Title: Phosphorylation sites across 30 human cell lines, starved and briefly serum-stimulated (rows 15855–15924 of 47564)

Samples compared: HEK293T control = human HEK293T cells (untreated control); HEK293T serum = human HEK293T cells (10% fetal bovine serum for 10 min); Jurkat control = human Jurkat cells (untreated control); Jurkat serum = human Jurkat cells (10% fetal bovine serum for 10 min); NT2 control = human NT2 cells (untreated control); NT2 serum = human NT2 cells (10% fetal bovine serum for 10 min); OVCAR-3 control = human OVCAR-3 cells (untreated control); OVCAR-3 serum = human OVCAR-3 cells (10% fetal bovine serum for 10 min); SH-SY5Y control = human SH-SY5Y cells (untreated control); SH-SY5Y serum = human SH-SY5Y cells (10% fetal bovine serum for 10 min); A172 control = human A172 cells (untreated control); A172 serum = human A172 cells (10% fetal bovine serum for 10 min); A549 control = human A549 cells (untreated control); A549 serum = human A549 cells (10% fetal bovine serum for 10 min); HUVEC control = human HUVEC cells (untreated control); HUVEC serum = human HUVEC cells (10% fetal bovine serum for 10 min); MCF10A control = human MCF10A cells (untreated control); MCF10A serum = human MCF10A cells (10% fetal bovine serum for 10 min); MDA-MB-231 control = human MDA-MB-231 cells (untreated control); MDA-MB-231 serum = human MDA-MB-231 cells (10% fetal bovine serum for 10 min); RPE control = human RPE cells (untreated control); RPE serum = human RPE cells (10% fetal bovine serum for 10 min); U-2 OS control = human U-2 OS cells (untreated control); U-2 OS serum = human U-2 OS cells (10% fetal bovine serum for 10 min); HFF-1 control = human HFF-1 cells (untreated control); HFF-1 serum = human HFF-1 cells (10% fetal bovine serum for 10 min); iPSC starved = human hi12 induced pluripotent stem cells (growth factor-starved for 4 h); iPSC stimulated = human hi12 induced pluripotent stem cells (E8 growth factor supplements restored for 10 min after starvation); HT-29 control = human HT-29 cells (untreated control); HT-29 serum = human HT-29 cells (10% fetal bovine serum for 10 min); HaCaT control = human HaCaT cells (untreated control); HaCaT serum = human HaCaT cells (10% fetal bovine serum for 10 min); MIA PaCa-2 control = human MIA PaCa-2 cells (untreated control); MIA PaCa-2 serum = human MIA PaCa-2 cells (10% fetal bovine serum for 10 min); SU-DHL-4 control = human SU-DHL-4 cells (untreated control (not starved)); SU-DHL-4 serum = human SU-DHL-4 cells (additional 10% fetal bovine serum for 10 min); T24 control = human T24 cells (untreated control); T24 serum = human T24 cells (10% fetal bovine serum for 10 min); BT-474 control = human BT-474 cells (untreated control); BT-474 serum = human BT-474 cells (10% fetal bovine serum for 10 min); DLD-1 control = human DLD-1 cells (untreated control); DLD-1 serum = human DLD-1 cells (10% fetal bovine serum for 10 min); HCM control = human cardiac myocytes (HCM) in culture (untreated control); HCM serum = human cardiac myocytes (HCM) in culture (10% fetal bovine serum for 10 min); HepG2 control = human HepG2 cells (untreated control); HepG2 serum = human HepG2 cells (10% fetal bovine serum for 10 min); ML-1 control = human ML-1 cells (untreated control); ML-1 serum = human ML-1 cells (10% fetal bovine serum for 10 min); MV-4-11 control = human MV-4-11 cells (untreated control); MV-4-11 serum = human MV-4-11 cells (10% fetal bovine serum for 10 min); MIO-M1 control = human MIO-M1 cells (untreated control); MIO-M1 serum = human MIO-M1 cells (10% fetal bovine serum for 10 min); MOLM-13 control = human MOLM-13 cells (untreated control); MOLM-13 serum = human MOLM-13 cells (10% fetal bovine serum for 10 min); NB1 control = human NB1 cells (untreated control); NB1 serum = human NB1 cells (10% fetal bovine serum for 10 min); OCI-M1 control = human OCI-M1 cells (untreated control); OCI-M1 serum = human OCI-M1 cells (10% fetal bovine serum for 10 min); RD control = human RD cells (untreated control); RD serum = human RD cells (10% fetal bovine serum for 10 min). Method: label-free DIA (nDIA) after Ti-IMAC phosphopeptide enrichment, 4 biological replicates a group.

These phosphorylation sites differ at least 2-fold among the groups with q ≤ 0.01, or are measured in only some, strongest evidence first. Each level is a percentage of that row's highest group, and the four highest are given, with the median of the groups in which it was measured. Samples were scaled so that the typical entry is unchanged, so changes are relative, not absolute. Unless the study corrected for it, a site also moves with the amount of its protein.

{"Gene name": "POM121", "Residue": "S184", "Protein id": "Q96HA1", "Name": "Nuclear envelope pore membrane protein POM 121", "Levels": "MIO-M1 serum (100), MV-4-11 control (88), MV-4-11 serum (84), ML-1 serum (75), median of 60 (29)"}
{"Gene name": "VASP", "Residue": "T284", "Protein id": "P50552", "Name": "Vasodilator-stimulated phosphoprotein", "Levels": "MIA PaCa-2 control (100), MIA PaCa-2 serum (79), T24 serum (69), HCM serum (52), median of 54 (14)"}
{"Gene name": "MAP4", "Residue": "T585", "Protein id": "P27816", "Name": "Microtubule-associated protein 4", "Levels": "iPSC starved (100), MIA PaCa-2 control (98), iPSC stimulated (96), NB1 control (87), median of 56 (31)"}
{"Gene name": "FOXM1", "Residue": "S522", "Protein id": "Q08050", "Name": "Forkhead box protein M1", "Levels": "U-2 OS serum (100), T24 control (93), U-2 OS control (85), SU-DHL-4 control (81), median of 50 (35)"}
{"Gene name": "CYRIB", "Residue": "S117", "Protein id": "Q9NUQ9", "Name": "CYFIP-related Rac1 interactor B", "Levels": "MOLM-13 serum (100), MOLM-13 control (90), MV-4-11 serum (57), MV-4-11 control (35), median of 20 (8)"}
{"Gene name": "NAXD", "Residue": "Y85", "Protein id": "Q8IW45", "Name": "ATP-dependent (S)-NAD(P)H-hydrate dehydratase", "Levels": "HT-29 serum (100), HT-29 control (99), HFF-1 control (65), HFF-1 serum (60), median of 28 (9)"}
{"Gene name": "CEPT1", "Residue": "T40", "Protein id": "Q9Y6K0", "Name": "Choline/ethanolaminephosphotransferase 1", "Levels": "SU-DHL-4 control (100), HT-29 control (90), Jurkat control (89), OCI-M1 serum (85), median of 60 (37)"}
{"Gene name": "CRACD", "Residue": "S132", "Protein id": "Q6ZU35", "Name": "Capping protein-inhibiting regulator of actin dynamics", "Levels": "NB1 serum (100), SH-SY5Y serum (84), SH-SY5Y control (56), NB1 control (45), median of 24 (10)"}
{"Gene name": "USP13", "Residue": "S14", "Protein id": "Q92995", "Name": "Ubiquitin carboxyl-terminal hydrolase 13", "Levels": "MIO-M1 serum (100), MIO-M1 control (62), SU-DHL-4 control (52), SU-DHL-4 serum (37), median of 34 (14)"}
{"Gene name": "ANKRD33B", "Residue": "S416", "Protein id": "A6NCL7", "Name": "Ankyrin repeat domain-containing protein 33B", "Levels": "HFF-1 serum (100), HFF-1 control (79), OVCAR-3 control (73), OVCAR-3 serum (69), median of 34 (16)"}
{"Gene name": "VASP", "Residue": "S305", "Protein id": "P50552", "Name": "Vasodilator-stimulated phosphoprotein", "Levels": "ML-1 control (100), ML-1 serum (89), HFF-1 control (62), HFF-1 serum (61), median of 28 (7)"}
{"Gene name": "TAF7", "Residue": "S264", "Protein id": "Q15545", "Name": "Transcription initiation factor TFIID subunit 7", "Levels": "A172 serum (100), A172 control (95), iPSC stimulated (94), Jurkat serum (72), median of 60 (34)"}
{"Gene name": "REPS1", "Residue": "S307", "Protein id": "Q96D71", "Name": "RalBP1-associated Eps domain-containing protein 1", "Levels": "MDA-MB-231 control (100), MDA-MB-231 serum (98), HaCaT control (76), OVCAR-3 control (67), median of 58 (20)"}
{"Gene name": "IFITM2", "Residue": "S9", "Protein id": "Q01629", "Name": "Interferon-induced transmembrane protein 2", "Levels": "MCF10A serum (100), OCI-M1 control (38), HUVEC serum (33), OCI-M1 serum (30), median of 32 (10)"}
{"Gene name": "BAIAP2L2", "Residue": "S299", "Protein id": "Q6UXY1", "Name": "BAR/IMD domain-containing adapter protein 2-like 2", "Levels": "HepG2 serum (100), HepG2 control (99), HT-29 control (71), HT-29 serum (69), median of 10 (10)"}
{"Gene name": "LMNB2", "Residue": "S497", "Protein id": "Q03252", "Name": "Lamin-B2", "Levels": "MDA-MB-231 control (100), MDA-MB-231 serum (98), HepG2 control (86), HepG2 serum (66), median of 58 (27)"}
{"Gene name": "GGA3", "Residue": "S559", "Protein id": "Q9NZ52", "Name": "ADP-ribosylation factor-binding protein GGA3", "Levels": "RPE serum (100), MV-4-11 control (89), U-2 OS serum (87), MV-4-11 serum (77), median of 56 (28)"}
{"Gene name": "CLASP1", "Residue": "S594", "Protein id": "Q7Z460", "Name": "CLIP-associating protein 1", "Levels": "SH-SY5Y control (100), A172 control (84), SH-SY5Y serum (80), HFF-1 control (71), median of 60 (24)"}
{"Gene name": "SYN1", "Residue": "S62", "Protein id": "P17600", "Name": "Synapsin-1", "Levels": "NB1 control (100), NB1 serum (94), iPSC stimulated (5), iPSC starved (5), median of 10 (2)"}
{"Gene name": "NSUN5", "Residue": "S327", "Protein id": "Q96P11", "Name": "28S rRNA (cytosine-C(5))-methyltransferase", "Levels": "OCI-M1 serum (100), OCI-M1 control (100), BT-474 serum (92), Jurkat control (83), median of 60 (45)"}
{"Gene name": "MCM9", "Residue": "S762", "Protein id": "Q9NXL9", "Name": "DNA helicase MCM9", "Levels": "HEK293T serum (100), HEK293T control (90), BT-474 serum (38), DLD-1 serum (37), median of 40 (10)"}
{"Gene name": "NAMPT", "Residue": "S398", "Protein id": "P43490", "Name": "Nicotinamide phosphoribosyltransferase", "Levels": "HepG2 control (100), MCF10A control (54), HCM control (52), HepG2 serum (51), median of 32 (10)"}
{"Gene name": "UPP1", "Residue": "S61", "Protein id": "Q16831", "Name": "Uridine phosphorylase 1", "Levels": "MCF10A control (100), MCF10A serum (74), MIO-M1 serum (49), iPSC starved (47), median of 28 (9)"}
{"Gene name": "CASKIN2", "Residue": "S725", "Protein id": "Q8WXE0", "Name": "Caskin-2", "Levels": "A172 control (100), Jurkat serum (96), A172 serum (93), OVCAR-3 control (89), median of 56 (35)"}
{"Gene name": "EVI5L", "Residue": "S722", "Protein id": "Q96CN4", "Name": "EVI5-like protein", "Levels": "A172 control (100), MDA-MB-231 control (58), HFF-1 control (52), NB1 control (45), median of 42 (10)"}
{"Gene name": "BBS2", "Residue": "S365", "Protein id": "Q9BXC9", "Name": "BBSome complex member BBS2", "Levels": "A172 serum (100), HUVEC serum (80), HepG2 serum (70), A172 control (70), median of 22 (28)"}
{"Gene name": "HNRNPK", "Residue": "S116", "Protein id": "P61978", "Name": "Heterogeneous nuclear ribonucleoprotein K", "Levels": "U-2 OS serum (100), RPE serum (84), MIA PaCa-2 serum (76), MIA PaCa-2 control (73), median of 60 (22)"}
{"Gene name": "FAM171A2", "Residue": "S789", "Protein id": "A8MVW0", "Name": "Protein FAM171A2", "Levels": "OVCAR-3 serum (100), RPE serum (80), RPE control (71), A172 serum (67), median of 34 (29)"}
{"Gene name": "PLEKHA5", "Residue": "S1092", "Protein id": "Q9HAU0", "Name": "Pleckstrin homology domain-containing family A member 5", "Levels": "MCF10A control (100), NT2 serum (87), iPSC starved (85), MDA-MB-231 serum (85), median of 28 (34)"}
{"Gene name": "GAB1", "Residue": "Y627", "Protein id": "Q13480", "Name": "GRB2-associated-binding protein 1", "Levels": "MCF10A serum (100), MCF10A control (22), U-2 OS serum (18), BT-474 serum (16), median of 20 (3)"}
{"Gene name": "FAM120A", "Residue": "S417", "Protein id": "Q9NZB2", "Name": "Constitutive coactivator of PPAR-gamma-like protein 1", "Levels": "HFF-1 serum (100), HCM serum (97), Jurkat control (75), HCM control (53), median of 44 (22)"}
{"Gene name": "ELAVL2", "Residue": "S221", "Protein id": "Q12926", "Name": "ELAV-like protein 2", "Levels": "NB1 serum (100), NB1 control (90), SH-SY5Y control (25), SH-SY5Y serum (22), median of 22 (8)"}
{"Gene name": "BSN", "Residue": "S2063", "Protein id": "Q9UPA5", "Name": "Protein bassoon", "Levels": "NB1 control (100), NB1 serum (72), SH-SY5Y control (19), SH-SY5Y serum (9), median of 14 (2)"}
{"Gene name": "HUWE1", "Residue": "S3760", "Protein id": "Q7Z6Z7", "Name": "E3 ubiquitin-protein ligase HUWE1", "Levels": "OVCAR-3 control (100), OVCAR-3 serum (74), A172 serum (73), NT2 serum (70), median of 44 (26)"}
{"Gene name": "SEPTIN9", "Residue": "S89", "Protein id": "Q9UHD8", "Name": "Septin-9", "Levels": "ML-1 control (100), HFF-1 control (86), OVCAR-3 control (68), ML-1 serum (49), median of 38 (22)"}
{"Gene name": "RGS3", "Residue": "S992", "Protein id": "P49796", "Name": "Regulator of G-protein signaling 3", "Levels": "MCF10A control (100), HT-29 control (72), HT-29 serum (66), MIO-M1 control (58), median of 28 (27)"}
{"Gene name": "PRR12", "Residue": "S340", "Protein id": "Q9ULL5", "Name": "Proline-rich protein 12", "Levels": "HT-29 control (100), HT-29 serum (89), SH-SY5Y serum (52), SH-SY5Y control (49), median of 54 (13)"}
{"Gene name": "GTSE1", "Residue": "S594", "Protein id": "Q9NYZ3", "Name": "G2 and S phase-expressed protein 1", "Levels": "iPSC stimulated (100), iPSC starved (100), NT2 control (95), NB1 serum (94), median of 56 (42)"}
{"Gene name": "PMS2", "Residue": "S373", "Protein id": "P54278", "Name": "Mismatch repair endonuclease PMS2", "Levels": "U-2 OS control (100), U-2 OS serum (43), MIO-M1 serum (23), MIO-M1 control (20), median of 26 (4)"}
{"Gene name": "SNX29", "Residue": "S759", "Protein id": "Q8TEQ0", "Name": "Sorting nexin-29", "Levels": "SU-DHL-4 control (100), SU-DHL-4 serum (87), Jurkat control (19), Jurkat serum (7), median of 10 (2)"}
{"Gene name": "NBR1", "Residue": "S340", "Protein id": "Q14596", "Name": "Next to BRCA1 gene 1 protein", "Levels": "HepG2 serum (100), MDA-MB-231 control (99), HCM control (85), HepG2 control (70), median of 58 (16)"}
{"Gene name": "HIBCH", "Residue": "S234", "Protein id": "Q6NVY1", "Name": "3-hydroxyisobutyryl-CoA hydrolase, mitochondrial", "Levels": "OCI-M1 control (100), BT-474 control (88), A549 control (85), OCI-M1 serum (84), median of 42 (42)"}
{"Gene name": "LRRFIP1", "Residue": "S300", "Protein id": "Q32MZ4", "Name": "Leucine-rich repeat flightless-interacting protein 1", "Levels": "DLD-1 serum (100), MCF10A serum (86), ML-1 serum (73), MV-4-11 control (70), median of 34 (14)"}
{"Gene name": "GAPVD1", "Residue": "S569", "Protein id": "Q14C86", "Name": "GTPase-activating protein and VPS9 domain-containing protein 1", "Levels": "iPSC starved (100), HUVEC control (99), OVCAR-3 serum (92), HUVEC serum (85), median of 56 (37)"}
{"Gene name": "STK17A", "Residue": "S28", "Protein id": "Q9UEE5", "Name": "Serine/threonine-protein kinase 17A", "Levels": "ML-1 serum (100), MIO-M1 serum (85), ML-1 control (77), MIO-M1 control (69), median of 60 (15)"}
{"Gene name": "BLTP1", "Residue": "S1682", "Protein id": "Q2LD37", "Name": "Bridge-like lipid transfer protein family member 1", "Levels": "ML-1 serum (100), ML-1 control (97), HT-29 serum (69), NB1 control (66), median of 38 (36)"}
{"Gene name": "MNX1", "Residue": "S77 and/or S79", "Protein id": "P50219", "Name": "Motor neuron and pancreas homeobox protein 1", "Levels": "HT-29 control (100), MIA PaCa-2 control (100), HEK293T control (95), HT-29 serum (88), median of 26 (10)"}
{"Gene name": "CLTC", "Residue": "S469", "Protein id": "Q00610", "Name": "Clathrin heavy chain 1", "Levels": "BT-474 control (100), A549 control (78), HFF-1 control (75), HCM control (71), median of 34 (19)"}
{"Gene name": "RETREG2", "Residue": "S138", "Protein id": "Q8NC44", "Name": "Reticulophagy regulator 2", "Levels": "A172 serum (100), NT2 serum (94), U-2 OS serum (94), MOLM-13 serum (92), median of 60 (31)"}
{"Gene name": "SCRIB", "Residue": "S1378", "Protein id": "Q14160", "Name": "Protein scribble homolog", "Levels": "ML-1 serum (100), HCM serum (94), HFF-1 serum (90), MCF10A serum (87), median of 60 (31)"}
{"Gene name": "TRIM27", "Residue": "S512", "Protein id": "P14373", "Name": "Zinc finger protein RFP", "Levels": "HepG2 serum (100), HepG2 control (82), Jurkat serum (43), Jurkat control (38), median of 28 (14)"}
{"Gene name": "MINDY4", "Residue": "S289", "Protein id": "Q4G0A6", "Name": "Probable ubiquitin carboxyl-terminal hydrolase MINDY-4", "Levels": "HCM serum (100), NB1 serum (71), HCM control (70), HFF-1 serum (67), median of 48 (30)"}
{"Gene name": "KRT18", "Residue": "S47", "Protein id": "P05783", "Name": "Keratin, type I cytoskeletal 18", "Levels": "HT-29 control (100), HT-29 serum (92), A549 control (74), A549 serum (56), median of 28 (20)"}
{"Gene name": "STX4", "Residue": "S117", "Protein id": "Q12846", "Name": "Syntaxin-4", "Levels": "MIA PaCa-2 serum (100), MIA PaCa-2 control (93), HFF-1 serum (86), HFF-1 control (86), median of 60 (25)"}
{"Gene name": "RUBCN", "Residue": "S248", "Protein id": "Q92622", "Name": "Run domain Beclin-1-interacting and cysteine-rich domain-containing protein", "Levels": "SU-DHL-4 control (100), SU-DHL-4 serum (90), MIA PaCa-2 serum (51), MIA PaCa-2 control (46), median of 30 (16)"}
{"Gene name": "DDX20", "Residue": "T552", "Protein id": "Q9UHI6", "Name": "Probable ATP-dependent RNA helicase DDX20", "Levels": "SH-SY5Y control (100), SH-SY5Y serum (88), U-2 OS serum (84), NB1 serum (73), median of 60 (30)"}
{"Gene name": "BTBD7", "Residue": "S966", "Protein id": "Q9P203", "Name": "BTB/POZ domain-containing protein 7", "Levels": "SH-SY5Y control (100), SH-SY5Y serum (94), MV-4-11 serum (49), OVCAR-3 control (47), median of 38 (17)"}
{"Gene name": "TACC1", "Residue": "S591", "Protein id": "O75410", "Name": "Transforming acidic coiled-coil-containing protein 1", "Levels": "HepG2 serum (100), HepG2 control (96), OCI-M1 control (46), HCM control (39), median of 34 (20)"}
{"Gene name": "TJAP1", "Residue": "S320", "Protein id": "Q5JTD0", "Name": "Tight junction-associated protein 1", "Levels": "HFF-1 control (100), T24 control (61), OCI-M1 serum (60), HUVEC control (59), median of 58 (18)"}
{"Gene name": "CKB", "Residue": "S4", "Protein id": "P12277", "Name": "Creatine kinase B-type", "Levels": "NB1 control (100), NB1 serum (99), HEK293T serum (60), HEK293T control (53), median of 18 (7)"}
{"Gene name": "NEIL1", "Residue": "S306", "Protein id": "Q96FI4", "Name": "Endonuclease 8-like 1", "Levels": "SU-DHL-4 control (100), SU-DHL-4 serum (84), MDA-MB-231 serum (<1), MDA-MB-231 control (<1)"}
{"Gene name": "TLE2", "Residue": "S281", "Protein id": "Q04725", "Name": "Transducin-like enhancer protein 2", "Levels": "HUVEC serum (100), HUVEC control (91), BT-474 control (40), BT-474 serum (33), median of 30 (10)"}
{"Gene name": "ZC3H13", "Residue": "S318", "Protein id": "Q5T200", "Name": "Zinc finger CCCH domain-containing protein 13", "Levels": "SU-DHL-4 control (100), SU-DHL-4 serum (75), MOLM-13 serum (62), MOLM-13 control (60), median of 60 (13)"}
{"Gene name": "MEPCE", "Residue": "S254", "Protein id": "Q7L2J0", "Name": "7SK snRNA methylphosphate capping enzyme", "Levels": "OCI-M1 control (100), OCI-M1 serum (99), MV-4-11 serum (71), MOLM-13 serum (68), median of 60 (20)"}
{"Gene name": "C2CD5", "Residue": "T285", "Protein id": "Q86YS7", "Name": "C2 domain-containing protein 5", "Levels": "Jurkat serum (100), NT2 serum (97), MDA-MB-231 control (86), MDA-MB-231 serum (84), median of 52 (19)"}
{"Gene name": "S1PR3", "Residue": "S337", "Protein id": "Q99500", "Name": "Sphingosine 1-phosphate receptor 3", "Levels": "HFF-1 serum (100), HCM serum (79), HCM control (79), HFF-1 control (45), median of 16 (4)"}
{"Gene name": "NUP133", "Residue": "S72", "Protein id": "Q8WUM0", "Name": "Nuclear pore complex protein Nup133", "Levels": "HCM serum (100), HepG2 serum (85), MCF10A serum (83), NT2 control (80), median of 56 (25)"}
{"Gene name": "NCOR1", "Residue": "S1543", "Protein id": "O75376", "Name": "Nuclear receptor corepressor 1", "Levels": "HepG2 serum (100), MCF10A control (95), HepG2 control (91), NB1 control (68), median of 22 (20)"}
{"Gene name": "DENND2C", "Residue": "S190", "Protein id": "Q68D51", "Name": "DENN domain-containing protein 2C", "Levels": "MCF10A control (100), HaCaT control (58), MCF10A serum (41), U-2 OS control (26), median of 14 (9)"}
{"Gene name": "MAP4", "Residue": "S280", "Protein id": "P27816", "Name": "Microtubule-associated protein 4", "Levels": "HFF-1 control (100), HFF-1 serum (73), MIO-M1 serum (63), MIO-M1 control (60), median of 60 (26)"}